Human stem cell-derived induced neurons at day 20: wild type, ATG12 knockout and ER-phagy receptor penta knockout

Human H9 embryonic stem cells were differentiated into induced neurons for 20 days. ATG12 is a core autophagy protein that is conjugated to ATG5 and is required for autophagosome formation, so its loss blocks macroautophagy broadly. The penta knockout removes five ER-phagy receptors (FAM134A, FAM134B, FAM134C, TEX264 and CCPG1) that target the endoplasmic reticulum for autophagic turnover, and two independently derived knockout clones are pooled here.

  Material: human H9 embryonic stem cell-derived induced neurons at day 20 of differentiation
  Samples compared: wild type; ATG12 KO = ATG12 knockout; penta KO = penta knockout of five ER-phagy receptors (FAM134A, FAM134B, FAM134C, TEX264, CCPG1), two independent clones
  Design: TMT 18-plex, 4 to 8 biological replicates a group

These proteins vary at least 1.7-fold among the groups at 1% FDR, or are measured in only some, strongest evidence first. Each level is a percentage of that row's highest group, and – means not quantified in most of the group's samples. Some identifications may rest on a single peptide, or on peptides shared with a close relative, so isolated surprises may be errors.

Gene name	Description	wild type	ATG12 KO	penta KO
RETREG3	Reticulophagy regulator 3	48	100	2
TEX264	Testis-expressed protein 264	58	100	7
CALCOCO1	Calcium-binding and coiled-coil domain-containing protein 1	15	100	12
PRKAR1A	cAMP-dependent protein kinase type I-alpha regulatory subunit	16	100	16
CEP131	Centrosomal protein of 131 kDa	18	100	19
NLRP2	NACHT, LRR and PYD domains-containing protein 2	74	100	15
AKAP11	A-kinase anchor protein 11	21	100	22
ATG16L1	Autophagy-related protein 16-1	100	31	98
GABARAPL2	Gamma-aminobutyric acid receptor-associated protein-like 2	32	100	34
TAX1BP1	Tax1-binding protein 1	34	100	36
PCM1	Pericentriolar material 1 protein	39	100	39
SQSTM1	Sequestosome-1	38	100	37
PCDHGB7	Protocadherin gamma-B7	35	100	44
TBC1D25	TBC1 domain family member 25	34	100	33
REEP3	Receptor expression-enhancing protein 3	47	100	35
BPNT2	Golgi-resident adenosine 3',5'-bisphosphate 3'-phosphatase	51	100	47
ATG2A	Autophagy-related protein 2 homolog A	44	100	41
CALCOCO2	Calcium-binding and coiled-coil domain-containing protein 2	39	100	43
MOSPD3	Motile sperm domain-containing protein 3	46	100	57
ATG5	Autophagy protein 5	100	45	99
PRKACB	cAMP-dependent protein kinase catalytic subunit beta	52	100	52
IRGQ	Immunity-related GTPase family Q protein	53	100	55
UST	Uronyl 2-sulfotransferase	46	100	36
REEP2	Receptor expression-enhancing protein 2	64	100	47
HSD17B4	Peroxisomal multifunctional enzyme type 2	58	100	53
GOLM2	Protein GOLM2	57	100	57
SYAP1	Synapse-associated protein 1	49	100	54
PRKACA	cAMP-dependent protein kinase catalytic subunit alpha	57	100	54
AVL9	Late secretory pathway protein AVL9 homolog	58	100	55
TM9SF4	Transmembrane 9 superfamily member 4	49	100	49
SLC35B2	Adenosine 3'-phospho 5'-phosphosulfate transporter 1	45	100	49
YIPF3	Protein YIPF3	50	100	56
HSPA6	Heat shock 70 kDa protein 6	86	100	56
PBXIP1	Pre-B-cell leukemia transcription factor-interacting protein 1	49	100	60
B3GLCT	Beta-1,3-glucosyltransferase	54	100	73
SERPINH1	Serpin H1	55	100	77
DDHD2	Triacylglycerol hydrolase DDHD2	57	100	64
FSTL1	Follistatin-related protein 1	44	100	60
LDAF1	Lipid droplet assembly factor 1	49	100	67
BBS4	BBSome complex member BBS4	59	100	55
ACAA1	3-ketoacyl-CoA thiolase, peroxisomal	61	100	57
GOLIM4	Golgi integral membrane protein 4	59	100	55
KIAA2013	Uncharacterized protein KIAA2013	59	100	53
SLC1A5	Neutral amino acid transporter B(0)	57	100	58
ACTG1	K7EM38_HUMAN Actin, cytoplasmic 2, N-terminally processed	54	100	50
UNC45B	Protein unc-45 homolog B	58	100	47
MID2	Probable E3 ubiquitin-protein ligase MID2	57	54	100
PDIA6	Protein disulfide-isomerase A6	57	100	80
PRUNE2	Protein prune homolog 2	56	100	63
ATL3	Atlastin-3	54	100	72
PTGS1	Prostaglandin G/H synthase 1	49	100	62
TMEM115	Transmembrane protein 115	56	100	60
SPOCK2	Testican-2	49	100	71
SEC62	Translocation protein SEC62	58	100	79
TMEM120B	Transmembrane protein 120B	55	100	74
HS2ST1	Heparan sulfate 2-O-sulfotransferase 1	57	100	62
BSCL2	Seipin	54	100	85
ATG9A	Autophagy-related protein 9A	57	100	53
GPR50	Melatonin-related receptor	89	57	100
LGALS3	Galectin-3	100	57	100
REEP1	Receptor expression-enhancing protein 1	68	100	57
DMD	Dystrophin	66	54	100
HMGN5	High mobility group nucleosome-binding domain-containing protein 5	63	52	100

Autophagy receptors such as SQSTM1, TAX1BP1, CALCOCO1 and CALCOCO2, and the ATG8-family protein GABARAPL2, are highest in the ATG12 knockout, as are PKA subunits (PRKAR1A, PRKACA, PRKACB) and their anchor AKAP11, which are known to be turned over by selective autophagy. ATG5 and ATG16L1, partners in the ATG12–ATG5-ATG16L1 complex, are lower without ATG12. The receptors RETREG3 (FAM134C) and TEX264 are lowest in the penta knockout; NLRP2 is also lower there, which may reflect the edited clones rather than ER-phagy.